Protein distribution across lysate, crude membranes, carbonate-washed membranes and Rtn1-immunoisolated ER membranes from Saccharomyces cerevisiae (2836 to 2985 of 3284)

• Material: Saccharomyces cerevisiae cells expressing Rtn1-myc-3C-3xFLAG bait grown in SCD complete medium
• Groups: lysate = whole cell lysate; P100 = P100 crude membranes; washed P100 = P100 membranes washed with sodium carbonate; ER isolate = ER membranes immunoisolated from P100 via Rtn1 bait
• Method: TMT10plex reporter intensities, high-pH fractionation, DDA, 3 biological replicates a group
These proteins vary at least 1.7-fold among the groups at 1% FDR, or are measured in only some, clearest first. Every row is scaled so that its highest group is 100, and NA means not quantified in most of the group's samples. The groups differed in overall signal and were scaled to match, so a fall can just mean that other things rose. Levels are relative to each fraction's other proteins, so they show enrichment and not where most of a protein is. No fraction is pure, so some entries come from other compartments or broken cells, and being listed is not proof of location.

Morphogenesis-related protein MSB1 (MSB1): lysate = 56, P100 = 100, washed P100 = 46, ER isolate = 74; NAD-specific glutamate dehydrogenase (GDH2): lysate = 100, P100 = 45, washed P100 = 69, ER isolate = 60; Vacuolar protein sorting-associated protein 8 (VPS8): lysate = 41, P100 = 55, washed P100 = 100, ER isolate = 40; Lipid droplet organization protein LDO45 (LDO45): lysate = 41, P100 = 67, washed P100 = 72, ER isolate = 100; Regulator of the glycerol channel 1 (RGC1): lysate = 45, P100 = 76, washed P100 = 53, ER isolate = 100; Mitochondrial ATPase complex subunit ATP10 (ATP10): lysate = 43, P100 = 84, washed P100 = 100, ER isolate = 62; RNA exonuclease NGL1 (NGL1): lysate = 100, P100 = 85, washed P100 = 59, ER isolate = 41; Homothallic switching endonuclease (HO): lysate = 85, P100 = 53, washed P100 = 100, ER isolate = 43; Probable family 17 glucosidase SCW4 (SCW4): lysate = 100, P100 = 46, washed P100 = 75, ER isolate = 47; Pre-mRNA-splicing factor ISY1 (ISY1): lysate = 65, P100 = 100, washed P100 = 39, ER isolate = 41; Ubiquitin fusion degradation protein 4 (UFD4): lysate = 77, P100 = 45, washed P100 = 76, ER isolate = 100; N-terminal acetyltransferase A complex catalytic subunit ARD1 (ARD1): lysate = 69, P100 = 100, washed P100 = 33, ER isolate = 38; SWI5-dependent HO expression protein 3 (SHE3): lysate = 92, P100 = 100, washed P100 = 49, ER isolate = 54; Serine/threonine-protein phosphatase 2A activator 2 (RRD2): lysate = 100, P100 = 40, washed P100 = 51, ER isolate = 77; Replication factor C subunit 4 (RFC4): lysate = 59, P100 = 100, washed P100 = 45, ER isolate = 40; Monothiol glutaredoxin-4 (GRX4): lysate = 100, P100 = 48, washed P100 = 37, ER isolate = 66; Nucleolar GTP-binding protein 2 (NOG2): lysate = 51, P100 = 100, washed P100 = 87, ER isolate = 93; DNA polymerase delta catalytic subunit (POL3): lysate = 100, P100 = 89, washed P100 = 67, ER isolate = 49; Antiviral protein SKI8 (SKI8): lysate = 71, P100 = 100, washed P100 = 30, ER isolate = 40; Cell division cycle protein CDT1 (TAH11): lysate = 49, P100 = 64, washed P100 = 100, ER isolate = 76.
Poly(A) RNA polymerase protein 2 (PAP2): lysate = 76, P100 = 100, washed P100 = 49, ER isolate = 62; Epsin-4 (ENT4): lysate = 51, P100 = 100, washed P100 = 43, ER isolate = 58; Protein SAP1 (SAP1): lysate = 59, P100 = 100, washed P100 = 59, ER isolate = 44; Nucleolar complex protein 4 (NOC4): lysate = 46, P100 = 100, washed P100 = 52, ER isolate = 76; Zinc-regulated GTPase metalloprotein activator 1 (ZNG1): lysate = 100, P100 = 45, washed P100 = 98, ER isolate = 68; Vacuolar protein sorting-associated protein 74 (VPS74): lysate = 100, P100 = 62, washed P100 = 46, ER isolate = 49; ATP-dependent RNA helicase DBP8 (DBP8): lysate = 47, P100 = 59, washed P100 = 64, ER isolate = 100; Inositol hexakisphosphate and diphosphoinositol-pentakisphosphate kinase (VIP1): lysate = 94, P100 = 100, washed P100 = 73, ER isolate = 53; Uncharacterized protein YOR020W-A (YOR020W-A): lysate = 46, P100 = 32, washed P100 = 100, ER isolate = 75; Pre-mRNA-splicing factor SNU114 (SNU114): lysate = 87, P100 = 84, washed P100 = 100, ER isolate = 38; Mitochondrial outer membrane protein OM45 (OM45): lysate = 42, P100 = 59, washed P100 = 97, ER isolate = 100; Chromatin modification-related protein EAF7 (EAF7): lysate = 61, P100 = 96, washed P100 = 44, ER isolate = 100; Protein SIP5 (SIP5): lysate = 52, P100 = 76, washed P100 = 100, ER isolate = 79; Type 2A phosphatase activator TIP41 (TIP41): lysate = 84, P100 = 100, washed P100 = 84, ER isolate = 43; ATP-dependent helicase FUN30 (FUN30): lysate = 82, P100 = 100, washed P100 = 69, ER isolate = 50; Myosin-1 (MYO1): lysate = 50, P100 = 72, washed P100 = 100, ER isolate = 84; NADPH-dependent diflavin oxidoreductase 1 (TAH18): lysate = 100, P100 = 57, washed P100 = 44, ER isolate = 38; Sterol esterase TGL1 (TGL1): lysate = 50, P100 = 54, washed P100 = 100, ER isolate = 94; Fork head protein homolog 1 (FKH1): lysate = 79, P100 = 100, washed P100 = 46, ER isolate = 74; Importin beta-like protein KAP120 (KAP120): lysate = 100, P100 = 53, washed P100 = 40, ER isolate = 56.
Transcription initiation factor TFIID subunit 11 (TAF11): lysate = 95, P100 = 100, washed P100 = 46, ER isolate = 61; Rho-type GTPase-activating protein 2 (RGA2): lysate = 50, P100 = 67, washed P100 = 71, ER isolate = 100; DUB-associated factor 1 (DUF1): lysate = 70, P100 = 85, washed P100 = 47, ER isolate = 100; Protein SHQ1 (SHQ1): lysate = 100, P100 = 65, washed P100 = 51, ER isolate = 42; Protein CAF130 (CAF130): lysate = 46, P100 = 100, washed P100 = 92, ER isolate = 78; Glutaredoxin-8 (GRX8): lysate = 57, P100 = 80, washed P100 = 100, ER isolate = 31; Regulator of Ty1 transposition protein 103 (RTT103): lysate = 84, P100 = 100, washed P100 = 47, ER isolate = 69; Ingression protein 1 (INN1): lysate = 54, P100 = 100, washed P100 = 51, ER isolate = 32; Protein KRI1 (KRI1): lysate = 64, P100 = 81, washed P100 = 54, ER isolate = 100; Fatty acyl-CoA synthetase and RNA processing-associated kinase 1 (FRK1): lysate = 44, P100 = 67, washed P100 = 100, ER isolate = 70; Prenylated Rab acceptor 1 (YIP3): lysate = 51, P100 = 41, washed P100 = 67, ER isolate = 100; Spindle assembly checkpoint protein BUB3 (BUB3): lysate = 100, P100 = 77, washed P100 = 41, ER isolate = 53; Coatomer subunit gamma (SEC21): lysate = 57, P100 = 41, washed P100 = 62, ER isolate = 100; Vacuolar protein sorting-associated protein VTA1 (VTA1): lysate = 100, P100 = 48, washed P100 = 69, ER isolate = 55; Protein BIM1 (BIM1): lysate = 82, P100 = 100, washed P100 = 60, ER isolate = 45; Cop9 signalosome complex subunit 12 (CSN12): lysate = 50, P100 = 59, washed P100 = 100, ER isolate = 42; MAU2 chromatid cohesion factor homolog (SCC4): lysate = 67, P100 = 100, washed P100 = 99, ER isolate = 48; Trafficking protein particle complex subunit 31 (TRS31): lysate = 51, P100 = 90, washed P100 = 56, ER isolate = 100; Retrograde regulation protein 3 (RTG3): lysate = 100, P100 = 64, washed P100 = 38, ER isolate = 50; Growth regulation protein (WHI2): lysate = 48, P100 = 86, washed P100 = 69, ER isolate = 100.
Golgi to ER traffic protein 4 (GET4): lysate = 100, P100 = 96, washed P100 = 45, ER isolate = 47; Small ribosomal subunit protein uS14A (RPS29A): lysate = 59, P100 = 100, washed P100 = 42, ER isolate = 28; DNA polymerase gamma (MIP1): lysate = 51, P100 = 65, washed P100 = 100, ER isolate = 48; Calcium-binding protein NCS-1 (FRQ1): lysate = 100, P100 = 85, washed P100 = 50, ER isolate = 99; Transcription factor tau 60 kDa subunit (TFC8): lysate = 100, P100 = 77, washed P100 = 57, ER isolate = 49; Protein virilizer (VIR1): lysate = 49, P100 = 57, washed P100 = 100, ER isolate = 83; Ino eighty subunit 1 (IES1): lysate = 100, P100 = 62, washed P100 = 50, ER isolate = 48; Enhancer of translation termination 1 (ETT1): lysate = 100, P100 = 49, washed P100 = 47, ER isolate = 57; Importin beta-like protein KAP122 (KAP122): lysate = 100, P100 = 43, washed P100 = 64, ER isolate = 63; Rab GDP-dissociation inhibitor (GDI1): lysate = 100, P100 = 74, washed P100 = 55, ER isolate = 48; Protein SDA1 (SDA1): lysate = 52, P100 = 100, washed P100 = 74, ER isolate = 89; Protein THP3 (THP3): lysate = 70, P100 = 73, washed P100 = 100, ER isolate = 45; Serine/threonine-protein kinase PTK2/STK2 (PTK2): lysate = 54, P100 = 100, washed P100 = 48, ER isolate = 40; Serine/threonine-protein phosphatase 2A 56 kDa regulatory subunit delta isoform (RTS1): lysate = 52, P100 = 100, washed P100 = 79, ER isolate = 51; Dynamin-related protein DNM1 (DNM1): lysate = 100, P100 = 52, washed P100 = 89, ER isolate = 76; SNF1 protein kinase subunit beta-3 (GAL83): lysate = 100, P100 = 52, washed P100 = 45, ER isolate = 48; [PSI+] inducibility protein 3 (PIN3): lysate = 100, P100 = 44, washed P100 = 71, ER isolate = 46; Phosphatidylinositol 3-kinase VPS34 (VPS34): lysate = 49, P100 = 100, washed P100 = 67, ER isolate = 57; External NADH-ubiquinone oxidoreductase 2, mitochondrial (NDE2): lysate = 37, P100 = 48, washed P100 = 100, ER isolate = 81; Transcription factor SFP1 (SFP1): lysate = 100, P100 = 57, washed P100 = 50, ER isolate = 43.
Carbon catabolite-derepressing protein kinase (SNF1): lysate = 100, P100 = 53, washed P100 = 57, ER isolate = 59; Fimbrin (SAC6): lysate = 92, P100 = 55, washed P100 = 100, ER isolate = 63; RNA-binding protein NAB6 (NAB6): lysate = 100, P100 = 89, washed P100 = 73, ER isolate = 50; COMPASS component SWD1 (SWD1): lysate = 95, P100 = 100, washed P100 = 52, ER isolate = 51; U2 snRNP component HSH155 (HSH155): lysate = 54, P100 = 68, washed P100 = 100, ER isolate = 51; Sister chromatid cohesion protein PDS5 (PDS5): lysate = 83, P100 = 100, washed P100 = 47, ER isolate = 52; Mevalonate kinase (ERG12): lysate = 100, P100 = 22, washed P100 = 22, ER isolate = 25; ATPase family gene 2 protein (AFG2): lysate = 71, P100 = 100, washed P100 = 83, ER isolate = 51; COMPASS component BRE2 (BRE2): lysate = 100, P100 = 100, washed P100 = 59, ER isolate = 55; Ran-specific GTPase-activating protein 30 (YRB30): lysate = 100, P100 = 44, washed P100 = 61, ER isolate = 59; mRNA export factor GLE1 (GLE1): lysate = 46, P100 = 68, washed P100 = 75, ER isolate = 100; Nucleolar protein 13 (NOP13): lysate = 57, P100 = 79, washed P100 = 52, ER isolate = 100; RNA polymerase II transcription factor B subunit 3 (TFB3): lysate = 45, P100 = 73, washed P100 = 75, ER isolate = 100; Activator of SKN7 protein 10 (ASK10): lysate = 51, P100 = 100, washed P100 = 58, ER isolate = 91; Cytosolic Fe-S cluster assembly factor NBP35 (NBP35): lysate = 100, P100 = 42, washed P100 = 54, ER isolate = 43; Exportin-T (LOS1): lysate = 100, P100 = 40, washed P100 = 79, ER isolate = 70; Protein STE50 (STE50): lysate = 100, P100 = 88, washed P100 = 49, ER isolate = 53; NEDD8-like protein RUB1 (RUB1): lysate = 82, P100 = 67, washed P100 = 100, ER isolate = 48; Poly(A) RNA polymerase protein 1 (TRF5): lysate = 44, P100 = 75, washed P100 = 100, ER isolate = 48; GPN-loop GTPase 1 (NPA3): lysate = 100, P100 = 48, washed P100 = 87, ER isolate = 75.
Probable transcription factor TDA9 (TDA9): lysate = 45, P100 = 47, washed P100 = 72, ER isolate = 100; Protein transport protein SEC24 (SEC24): lysate = 35, P100 = 100, washed P100 = 33, ER isolate = 33; Phosphatidylserine decarboxylase proenzyme 2 (PSD2): lysate = 61, P100 = 94, washed P100 = 100, ER isolate = 50; Translation initiation factor IF-2, mitochondrial (IFM1): lysate = 57, P100 = 100, washed P100 = 52, ER isolate = 38; Protein kinase C-like 1 (PKC1): lysate = 55, P100 = 72, washed P100 = 100, ER isolate = 62; U3 small nucleolar RNA-associated protein 20 (UTP20): lysate = 51, P100 = 100, washed P100 = 87, ER isolate = 80; Superkiller protein 3 (SKI3): lysate = 58, P100 = 100, washed P100 = 85, ER isolate = 49; Pyruvate dehydrogenase E1 component subunit alpha, mitochondrial (PDA1): lysate = 41, P100 = 100, washed P100 = 74, ER isolate = 35; Phosphatidate cytidylyltransferase, mitochondrial (TAM41): lysate = 52, P100 = 59, washed P100 = 97, ER isolate = 100; Myosin-5 (MYO5): lysate = 55, P100 = 52, washed P100 = 69, ER isolate = 100; ATP-dependent RNA helicase SUV3, mitochondrial (SUV3): lysate = 47, P100 = 75, washed P100 = 58, ER isolate = 100; Putative oxidoreductase TDA3 (TDA3): lysate = 100, P100 = 48, washed P100 = 63, ER isolate = 55; Small nuclear ribonucleoprotein-associated protein B (SMB1): lysate = 100, P100 = 78, washed P100 = 42, ER isolate = 34; Arf guanine nucleotide exchange factor SYT1 (SYT1): lysate = 52, P100 = 67, washed P100 = 58, ER isolate = 100; Phosphatidylinositol 4,5-bisphosphate 5-phosphatase INP51 (INP51): lysate = 70, P100 = 100, washed P100 = 50, ER isolate = 82; Leucine-rich repeat-containing protein SOG2 (SOG2): lysate = 53, P100 = 77, washed P100 = 100, ER isolate = 93; Telomere length regulation protein ELG1 (ELG1): lysate = 45, P100 = 70, washed P100 = 88, ER isolate = 100; Cytochrome b-c1 complex subunit 7, mitochondrial (QCR7): lysate = 41, P100 = 47, washed P100 = 100, ER isolate = 73; Trafficking protein particle complex subunit 23 (TRS23): lysate = 52, P100 = 100, washed P100 = 44, ER isolate = 86; Presequence protease, mitochondrial (CYM1): lysate = 100, P100 = 35, washed P100 = 43, ER isolate = 45.
Transcriptional activator of sulfur metabolism MET4 (MET4): lysate = 100, P100 = 93, washed P100 = 53, ER isolate = 84; Vacuolar protein sorting-associated protein 4 (VPS4): lysate = 100, P100 = 59, washed P100 = 66, ER isolate = 49; Probable ferric reductase transmembrane component 8 (FRE8): lysate = 42, P100 = 61, washed P100 = 100, ER isolate = 85; Mitotic spindle-associated protein SHE1 (SHE1): lysate = 48, P100 = 100, washed P100 = 32, ER isolate = 39; Protein FDO1 (FDO1): lysate = 100, P100 = 83, washed P100 = 57, ER isolate = 47; Eukaryotic translation initiation factor 3 subunit B (PRT1): lysate = 73, P100 = 100, washed P100 = 54, ER isolate = 56; Uncharacterized protein YDR461C-A (YDR461C-A): lysate = 100, P100 = 54, washed P100 = 40, ER isolate = 87; Amino-acid acetyltransferase, mitochondrial (ARG2): lysate = 46, P100 = 100, washed P100 = 60, ER isolate = 42; EKC/KEOPS complex subunit BUD32 (BUD32): lysate = 100, P100 = 47, washed P100 = 55, ER isolate = 35; Phosphatidic acid phosphohydrolase 1 (PAH1): lysate = 100, P100 = 57, washed P100 = 54, ER isolate = 52; Sugar utilization regulatory protein IMP2 (IMP2'): lysate = 62, P100 = 91, washed P100 = 54, ER isolate = 100; Transcription factor AZF1 (AZF1): lysate = 100, P100 = 59, washed P100 = 34, ER isolate = 40; Kinesin-like protein KAR3 (KAR3): lysate = 54, P100 = 100, washed P100 = 71, ER isolate = 92; Vacuolar protein sorting-associated protein 52 (VPS52): lysate = 60, P100 = 100, washed P100 = 59, ER isolate = 55; 2-(3-amino-3-carboxypropyl)histidine synthase subunit 2 (DPH2): lysate = 100, P100 = 53, washed P100 = 69, ER isolate = 54; Protein kinase MCK1 (MCK1): lysate = 61, P100 = 93, washed P100 = 100, ER isolate = 40; Large ribosomal subunit protein eL29 (RPL29): lysate = 47, P100 = 100, washed P100 = 56, ER isolate = 59; Bud site selection protein 3 (BUD3): lysate = 57, P100 = 84, washed P100 = 76, ER isolate = 100; Serine/threonine-protein kinase CAK1 (CAK1): lysate = 97, P100 = 51, washed P100 = 100, ER isolate = 64; Transcriptional activator HAA1 (HAA1): lysate = 100, P100 = 77, washed P100 = 42, ER isolate = 48.
ATP-dependent RNA helicase FAL1 (FAL1): lysate = 57, P100 = 100, washed P100 = 49, ER isolate = 68; Vacuole morphology and inheritance protein 14 (VAC14): lysate = 55, P100 = 100, washed P100 = 94, ER isolate = 84; tRNA(His) guanylyltransferase (THG1): lysate = 98, P100 = 100, washed P100 = 38, ER isolate = 91; U3 small nucleolar RNA-associated protein 22 (UTP22): lysate = 53, P100 = 100, washed P100 = 49, ER isolate = 52; Translation initiation factor eIF2B subunit gamma (GCD1): lysate = 100, P100 = 57, washed P100 = 58, ER isolate = 42; Pre-tRNA-processing protein PTA1 (PTA1): lysate = 74, P100 = 100, washed P100 = 95, ER isolate = 52; Cytochrome b-c1 complex subunit Rieske, mitochondrial (RIP1): lysate = 49, P100 = 64, washed P100 = 81, ER isolate = 100; Vacuolar morphogenesis protein 6 (VAM6): lysate = 48, P100 = 100, washed P100 = 90, ER isolate = 97; SAGA complex/NuA4 acetyltransferase complex subunit TRA1 (TRA1): lysate = 55, P100 = 81, washed P100 = 100, ER isolate = 60; Uncharacterized hydrolase YOR131C (YOR131C): lysate = 47, P100 = 47, washed P100 = 100, ER isolate = 60.